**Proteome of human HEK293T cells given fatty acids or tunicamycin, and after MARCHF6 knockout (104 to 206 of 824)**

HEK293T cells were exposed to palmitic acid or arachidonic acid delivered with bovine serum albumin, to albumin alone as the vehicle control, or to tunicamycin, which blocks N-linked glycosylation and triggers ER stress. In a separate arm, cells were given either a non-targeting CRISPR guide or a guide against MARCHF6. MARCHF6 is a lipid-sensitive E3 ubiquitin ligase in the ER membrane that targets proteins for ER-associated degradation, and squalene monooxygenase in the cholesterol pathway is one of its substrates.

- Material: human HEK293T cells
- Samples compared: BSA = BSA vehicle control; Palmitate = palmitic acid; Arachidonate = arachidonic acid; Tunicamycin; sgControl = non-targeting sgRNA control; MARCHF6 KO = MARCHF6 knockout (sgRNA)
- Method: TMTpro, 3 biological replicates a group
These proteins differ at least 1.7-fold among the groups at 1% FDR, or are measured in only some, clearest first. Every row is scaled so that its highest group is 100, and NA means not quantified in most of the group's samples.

- PARVB – Beta-parvin; BSA = 34, Palmitate = 47, Arachidonate = 42, Tunicamycin = 46, sgControl = 100, MARCHF6 KO = 93
- PTDSS1 – Phosphatidylserine synthase 1; BSA = 63, Palmitate = 38, Arachidonate = 59, Tunicamycin = 63, sgControl = 74, MARCHF6 KO = 100
- DUSP9 – Dual specificity protein phosphatase 9; BSA = 41, Palmitate = 43, Arachidonate = 45, Tunicamycin = 49, sgControl = 100, MARCHF6 KO = 90
- TMX2 – Thioredoxin-related transmembrane protein 2; BSA = 61, Palmitate = 45, Arachidonate = 63, Tunicamycin = 60, sgControl = 61, MARCHF6 KO = 100
- ARFGAP2 – ADP-ribosylation factor GTPase-activating protein 2; BSA = 42, Palmitate = 43, Arachidonate = 49, Tunicamycin = 46, sgControl = 80, MARCHF6 KO = 100
- SEC24B – Protein transport protein Sec24B; BSA = 52, Palmitate = 100, Arachidonate = 42, Tunicamycin = 49, sgControl = 50, MARCHF6 KO = 53
- CRIPT – Cysteine-rich PDZ-binding protein; BSA = 75, Palmitate = 100, Arachidonate = 76, Tunicamycin = 77, sgControl = 54, MARCHF6 KO = 41
- RO60 – RNA-binding protein RO60; BSA = 62, Palmitate = 100, Arachidonate = 64, Tunicamycin = 69, sgControl = 59, MARCHF6 KO = 44
- USP22 – Ubiquitin carboxyl-terminal hydrolase 22; BSA = 52, Palmitate = 100, Arachidonate = 62, Tunicamycin = 64, sgControl = 59, MARCHF6 KO = 39
- SLC35F1 – Solute carrier family 35 member F1; BSA = 84, Palmitate = 84, Arachidonate = 59, Tunicamycin = 100, sgControl = 96, MARCHF6 KO = 42
- TCEAL4 – Transcription elongation factor A protein-like 4; BSA = 52, Palmitate = 100, Arachidonate = 66, Tunicamycin = 56, sgControl = 45, MARCHF6 KO = 36
- TBCC – Tubulin-specific chaperone C; BSA = 35, Palmitate = 48, Arachidonate = 34, Tunicamycin = 43, sgControl = 95, MARCHF6 KO = 100
- USP3 – Ubiquitin carboxyl-terminal hydrolase 3; BSA = 57, Palmitate = 100, Arachidonate = 63, Tunicamycin = 67, sgControl = 58, MARCHF6 KO = 42
- LUC7L2 – Putative RNA-binding protein Luc7-like 2; BSA = 47, Palmitate = 100, Arachidonate = 67, Tunicamycin = 55, sgControl = 51, MARCHF6 KO = 39
- COX7C – Cytochrome c oxidase subunit 7C, mitochondrial; BSA = 100, Palmitate = 74, Arachidonate = 100, Tunicamycin = 90, sgControl = 37, MARCHF6 KO = 80
- TWF1 – Twinfilin-1; BSA = 43, Palmitate = 50, Arachidonate = 45, Tunicamycin = 51, sgControl = 99, MARCHF6 KO = 100
- ROBO1 – Roundabout homolog 1; BSA = 45, Palmitate = 100, Arachidonate = 56, Tunicamycin = 49, sgControl = 52, MARCHF6 KO = 35
- NOSIP – Nitric oxide synthase-interacting protein; BSA = 62, Palmitate = 100, Arachidonate = 69, Tunicamycin = 64, sgControl = 50, MARCHF6 KO = 43
- RPS6KB2 – Ribosomal protein S6 kinase beta-2; BSA = 43, Palmitate = 47, Arachidonate = 44, Tunicamycin = 53, sgControl = 100, MARCHF6 KO = 91
- ZFPL1 – Zinc finger protein-like 1; BSA = 37, Palmitate = 100, Arachidonate = 45, Tunicamycin = 38, sgControl = 47, MARCHF6 KO = 61
- TXNDC5 – Thioredoxin domain-containing protein 5; BSA = 100, Palmitate = 44, Arachidonate = 99, Tunicamycin = 95, sgControl = 80, MARCHF6 KO = 86
- MCL1 – Induced myeloid leukemia cell differentiation protein Mcl-1; BSA = 71, Palmitate = 43, Arachidonate = 100, Tunicamycin = 56, sgControl = 53, MARCHF6 KO = 67
- CNPY4 – Protein canopy homolog 4; BSA = 100, Palmitate = 44, Arachidonate = 92, Tunicamycin = 96, sgControl = 79, MARCHF6 KO = 87
- EPS15 – Epidermal growth factor receptor substrate 15; BSA = 33, Palmitate = 100, Arachidonate = 50, Tunicamycin = 36, sgControl = 50, MARCHF6 KO = 34
- TFRC – Transferrin receptor protein 1; BSA = 70, Palmitate = 100, Arachidonate = 63, Tunicamycin = 75, sgControl = 76, MARCHF6 KO = 46
- GAPVD1 – GTPase-activating protein and VPS9 domain-containing protein 1; BSA = 47, Palmitate = 48, Arachidonate = 54, Tunicamycin = 55, sgControl = 100, MARCHF6 KO = 92
- FAM76A – Protein FAM76A; BSA = 51, Palmitate = 100, Arachidonate = 62, Tunicamycin = 59, sgControl = 61, MARCHF6 KO = 41
- PLIN2 – Perilipin-2; BSA = 56, Palmitate = 52, Arachidonate = 79, Tunicamycin = 46, sgControl = 55, MARCHF6 KO = 100
- PCYT1A – Choline-phosphate cytidylyltransferase A; BSA = 70, Palmitate = 100, Arachidonate = 64, Tunicamycin = 71, sgControl = 57, MARCHF6 KO = 43
- TM9SF4 – Transmembrane 9 superfamily member; BSA = 43, Palmitate = 100, Arachidonate = 50, Tunicamycin = 43, sgControl = 50, MARCHF6 KO = 72
- TMEM115 – Transmembrane protein 115; BSA = 44, Palmitate = 100, Arachidonate = 54, Tunicamycin = 36, sgControl = 51, MARCHF6 KO = 63
- AHSA1 – Activator of 90 kDa heat shock protein ATPase homolog 1; BSA = 44, Palmitate = 49, Arachidonate = 67, Tunicamycin = 46, sgControl = 93, MARCHF6 KO = 100
- TMED7 – Transmembrane emp24 domain-containing protein 7; BSA = 43, Palmitate = 100, Arachidonate = 46, Tunicamycin = 46, sgControl = 51, MARCHF6 KO = 55
- ARL13B – ADP-ribosylation factor-like protein 13B; BSA = 73, Palmitate = 78, Arachidonate = 45, Tunicamycin = 96, sgControl = 100, MARCHF6 KO = 52
- PSMA1 – Proteasome subunit alpha type-1; BSA = 71, Palmitate = 100, Arachidonate = 73, Tunicamycin = 67, sgControl = 47, MARCHF6 KO = 43
- TMF1 – TATA element modulatory factor; BSA = 44, Palmitate = 100, Arachidonate = 61, Tunicamycin = 41, sgControl = 48, MARCHF6 KO = 70
- RAB11B – Ras-related protein Rab-11B; BSA = 78, Palmitate = 84, Arachidonate = 51, Tunicamycin = 94, sgControl = 100, MARCHF6 KO = 46
- FAM120B – Constitutive coactivator of peroxisome proliferator-activated receptor gamma; BSA = 58, Palmitate = 100, Arachidonate = 78, Tunicamycin = 69, sgControl = 53, MARCHF6 KO = 45
- CCT8 – T-complex protein 1 subunit theta; BSA = 46, Palmitate = 59, Arachidonate = 52, Tunicamycin = 54, sgControl = 87, MARCHF6 KO = 100
- P4HA1 – Prolyl 4-hydroxylase subunit alpha-1; BSA = 98, Palmitate = 48, Arachidonate = 100, Tunicamycin = 94, sgControl = 85, MARCHF6 KO = 91
- VPS35 – Vacuolar protein sorting-associated protein 35; BSA = 54, Palmitate = 100, Arachidonate = 63, Tunicamycin = 56, sgControl = 52, MARCHF6 KO = 48
- SET – Protein SET; BSA = 64, Palmitate = 100, Arachidonate = 61, Tunicamycin = 65, sgControl = 51, MARCHF6 KO = 41
- H4C1 – Histone H4; BSA = 52, Palmitate = 48, Arachidonate = 95, Tunicamycin = 55, sgControl = 94, MARCHF6 KO = 100
- SNW1 – SNW domain-containing protein 1; BSA = 49, Palmitate = 100, Arachidonate = 62, Tunicamycin = 57, sgControl = 49, MARCHF6 KO = 37
- TNPO2 – Transportin-2; BSA = 48, Palmitate = 37, Arachidonate = 62, Tunicamycin = 48, sgControl = 100, MARCHF6 KO = 90
- FERMT2 – Fermitin family homolog 2; BSA = 47, Palmitate = 54, Arachidonate = 44, Tunicamycin = 55, sgControl = 100, MARCHF6 KO = 84
- SGTA – Small glutamine-rich tetratricopeptide repeat-containing protein alpha; BSA = 60, Palmitate = 100, Arachidonate = 75, Tunicamycin = 59, sgControl = 44, MARCHF6 KO = 70
- AP2B1 – AP-2 complex subunit beta; BSA = 46, Palmitate = 100, Arachidonate = 48, Tunicamycin = 45, sgControl = 66, MARCHF6 KO = 46
- PDXDC1 – Pyridoxal-dependent decarboxylase domain-containing protein 1; BSA = 44, Palmitate = 42, Arachidonate = 50, Tunicamycin = 47, sgControl = 100, MARCHF6 KO = 85
- ERGIC2 – Endoplasmic reticulum-Golgi intermediate compartment protein 2; BSA = 46, Palmitate = 100, Arachidonate = 37, Tunicamycin = 40, sgControl = 70, MARCHF6 KO = 65
- AP2A2 – AP-2 complex subunit alpha-2; BSA = 52, Palmitate = 100, Arachidonate = 52, Tunicamycin = 51, sgControl = 61, MARCHF6 KO = 46
- EIF1AX – Eukaryotic translation initiation factor 1A, X-chromosomal; BSA = 78, Palmitate = 100, Arachidonate = 76, Tunicamycin = 78, sgControl = 47, MARCHF6 KO = 57
- MRFAP1 – MORF4 family-associated protein 1; BSA = 67, Palmitate = 100, Arachidonate = 70, Tunicamycin = 68, sgControl = 62, MARCHF6 KO = 44
- GORASP2 – Golgi reassembly-stacking protein 2; BSA = 51, Palmitate = 100, Arachidonate = 48, Tunicamycin = 47, sgControl = 50, MARCHF6 KO = 75
- SH3GLB1 – Endophilin-B1; BSA = 42, Palmitate = 50, Arachidonate = 100, Tunicamycin = 45, sgControl = 58, MARCHF6 KO = 70
- GABARAP – Gamma-aminobutyric acid receptor-associated protein; BSA = 37, Palmitate = 100, Arachidonate = 46, Tunicamycin = 50, sgControl = 51, MARCHF6 KO = 50
- LIG1 – DNA ligase; BSA = 41, Palmitate = 42, Arachidonate = 45, Tunicamycin = 55, sgControl = 86, MARCHF6 KO = 100
- SEC23IP – SEC23-interacting protein; BSA = 52, Palmitate = 100, Arachidonate = 54, Tunicamycin = 46, sgControl = 46, MARCHF6 KO = 51
- NUCB1 – Nucleobindin-1; BSA = 42, Palmitate = 100, Arachidonate = 44, Tunicamycin = 41, sgControl = 44, MARCHF6 KO = 56
- CANT1 – Soluble calcium-activated nucleotidase 1; BSA = 43, Palmitate = 100, Arachidonate = 51, Tunicamycin = 44, sgControl = 51, MARCHF6 KO = 65
- TMEM59 – Transmembrane protein 59; BSA = 38, Palmitate = 100, Arachidonate = 36, Tunicamycin = 41, sgControl = 42, MARCHF6 KO = 31
- PPIC – Peptidyl-prolyl cis-trans isomerase C; BSA = 98, Palmitate = 46, Arachidonate = 100, Tunicamycin = 97, sgControl = 82, MARCHF6 KO = 98
- POFUT2 – GDP-fucose protein O-fucosyltransferase 2; BSA = 100, Palmitate = 49, Arachidonate = 100, Tunicamycin = 92, sgControl = 87, MARCHF6 KO = 88
- ITM2B – Integral membrane protein 2B; BSA = 45, Palmitate = 100, Arachidonate = 46, Tunicamycin = 46, sgControl = 42, MARCHF6 KO = 41
- CIP2A – Protein CIP2A; BSA = 53, Palmitate = 48, Arachidonate = 61, Tunicamycin = 55, sgControl = 100, MARCHF6 KO = 87
- TUBGCP2 – Gamma-tubulin complex component 2; BSA = 48, Palmitate = 46, Arachidonate = 52, Tunicamycin = 57, sgControl = 100, MARCHF6 KO = 84
- EIF5A – Eukaryotic translation initiation factor 5A; BSA = 62, Palmitate = 100, Arachidonate = 64, Tunicamycin = 65, sgControl = 54, MARCHF6 KO = 47
- CUL4B – Cullin-4B; BSA = 48, Palmitate = 53, Arachidonate = 56, Tunicamycin = 56, sgControl = 100, MARCHF6 KO = 98
- GALNT1 – Polypeptide N-acetylgalactosaminyltransferase 1; BSA = 39, Palmitate = 100, Arachidonate = 45, Tunicamycin = 37, sgControl = 42, MARCHF6 KO = 62
- HPRT1 – Hypoxanthine-guanine phosphoribosyltransferase; BSA = 52, Palmitate = 100, Arachidonate = 39, Tunicamycin = 54, sgControl = 60, MARCHF6 KO = 58
- P4HB – Protein disulfide-isomerase; BSA = 100, Palmitate = 49, Arachidonate = 99, Tunicamycin = 96, sgControl = 83, MARCHF6 KO = 85
- PLOD3 – Multifunctional procollagen lysine hydroxylase and glycosyltransferase LH3; BSA = 100, Palmitate = 50, Arachidonate = 96, Tunicamycin = 92, sgControl = 85, MARCHF6 KO = 91
- CNPY3 – Protein canopy homolog 3; BSA = 100, Palmitate = 47, Arachidonate = 99, Tunicamycin = 94, sgControl = 78, MARCHF6 KO = 91
- TRIP13 – Pachytene checkpoint protein 2 homolog; BSA = 48, Palmitate = 55, Arachidonate = 49, Tunicamycin = 54, sgControl = 100, MARCHF6 KO = 80
- PRKCSH – Glucosidase 2 subunit beta; BSA = 100, Palmitate = 49, Arachidonate = 93, Tunicamycin = 93, sgControl = 80, MARCHF6 KO = 86
- PARP1 – Poly [ADP-ribose] polymerase 1; BSA = 52, Palmitate = 100, Arachidonate = 56, Tunicamycin = 61, sgControl = 57, MARCHF6 KO = 39
- RPS16 – Small ribosomal subunit protein uS9; BSA = 100, Palmitate = 76, Arachidonate = 77, Tunicamycin = 80, sgControl = 47, MARCHF6 KO = 62
- RPS20 – Small ribosomal subunit protein uS10; BSA = 100, Palmitate = 67, Arachidonate = 75, Tunicamycin = 68, sgControl = 41, MARCHF6 KO = 55
- UBE2Z – Ubiquitin-conjugating enzyme E2 Z; BSA = 47, Palmitate = 46, Arachidonate = 54, Tunicamycin = 57, sgControl = 100, MARCHF6 KO = 88
- EOGT – EGF domain-specific O-linked N-acetylglucosamine transferase; BSA = 100, Palmitate = 50, Arachidonate = 99, Tunicamycin = 94, sgControl = 88, MARCHF6 KO = 97
- GCFC2 – Intron Large complex component GCFC2; BSA = 50, Palmitate = 47, Arachidonate = 65, Tunicamycin = 57, sgControl = 97, MARCHF6 KO = 100
- DNAJB1 – DnaJ homolog subfamily B member 1; BSA = 53, Palmitate = 44, Arachidonate = 93, Tunicamycin = 52, sgControl = 69, MARCHF6 KO = 100
- FCHO2 – F-BAR domain only protein 2; BSA = 45, Palmitate = 100, Arachidonate = 36, Tunicamycin = 43, sgControl = 49, MARCHF6 KO = 43
- RAB32 – Ras-related protein Rab-32; BSA = 82, Palmitate = 74, Arachidonate = 52, Tunicamycin = 100, sgControl = 94, MARCHF6 KO = 56
- PDS5A – Sister chromatid cohesion protein PDS5 homolog A; BSA = 49, Palmitate = 51, Arachidonate = 55, Tunicamycin = 55, sgControl = 99, MARCHF6 KO = 100
- NUP37 – Nucleoporin Nup37; BSA = 68, Palmitate = 45, Arachidonate = 72, Tunicamycin = 69, sgControl = 89, MARCHF6 KO = 100
- SEC23A – Protein transport protein SEC23; BSA = 60, Palmitate = 100, Arachidonate = 44, Tunicamycin = 54, sgControl = 54, MARCHF6 KO = 63
- E9PSI1 – Transmembrane 9 superfamily member; BSA = 38, Palmitate = 100, Arachidonate = 53, Tunicamycin = 41, sgControl = 43, MARCHF6 KO = 76
- PSME3 – Proteasome activator complex subunit 3; BSA = 46, Palmitate = 43, Arachidonate = 53, Tunicamycin = 53, sgControl = 100, MARCHF6 KO = 91
- PLOD2 – Procollagen-lysine,2-oxoglutarate 5-dioxygenase 2; BSA = 96, Palmitate = 51, Arachidonate = 100, Tunicamycin = 95, sgControl = 84, MARCHF6 KO = 89
- ERO1A – ERO1-like protein alpha; BSA = 100, Palmitate = 49, Arachidonate = 99, Tunicamycin = 92, sgControl = 79, MARCHF6 KO = 89
- SLC2A1 – Solute carrier family 2, facilitated glucose transporter member 1; BSA = 35, Palmitate = 100, Arachidonate = 48, Tunicamycin = 44, sgControl = 53, MARCHF6 KO = 45
- XPO5 – Exportin-5; BSA = 56, Palmitate = 50, Arachidonate = 62, Tunicamycin = 60, sgControl = 100, MARCHF6 KO = 90
- CRTAP – Cartilage-associated protein; BSA = 100, Palmitate = 51, Arachidonate = 93, Tunicamycin = 94, sgControl = 82, MARCHF6 KO = 81
- SMAD5 – Mothers against decapentaplegic homolog 5; BSA = 66, Palmitate = 100, Arachidonate = 70, Tunicamycin = 71, sgControl = 60, MARCHF6 KO = 50
- AHNAK – Neuroblast differentiation-associated protein AHNAK; BSA = 32, Palmitate = 100, Arachidonate = 43, Tunicamycin = 34, sgControl = 41, MARCHF6 KO = 48
- PCMT1 – Protein-L-isoaspartate(D-aspartate) O-methyltransferase; BSA = 90, Palmitate = 100, Arachidonate = 65, Tunicamycin = 75, sgControl = 56, MARCHF6 KO = 42
- ERGIC3 – Endoplasmic reticulum-Golgi intermediate compartment protein 3; BSA = 53, Palmitate = 100, Arachidonate = 45, Tunicamycin = 52, sgControl = 60, MARCHF6 KO = 62
- EDF1 – Endothelial differentiation-related factor 1; BSA = 100, Palmitate = 70, Arachidonate = 64, Tunicamycin = 63, sgControl = 38, MARCHF6 KO = 44
- XPO1 – Exportin-1; BSA = 59, Palmitate = 48, Arachidonate = 65, Tunicamycin = 61, sgControl = 100, MARCHF6 KO = 87
- ARFGAP3 – ADP-ribosylation factor GTPase-activating protein 3; BSA = 44, Palmitate = 53, Arachidonate = 54, Tunicamycin = 51, sgControl = 86, MARCHF6 KO = 100
- KIF11 – Kinesin-like protein KIF11; BSA = 51, Palmitate = 49, Arachidonate = 69, Tunicamycin = 58, sgControl = 95, MARCHF6 KO = 100
- TRIP11 – Thyroid receptor-interacting protein 11; BSA = 51, Palmitate = 100, Arachidonate = 58, Tunicamycin = 44, sgControl = 54, MARCHF6 KO = 79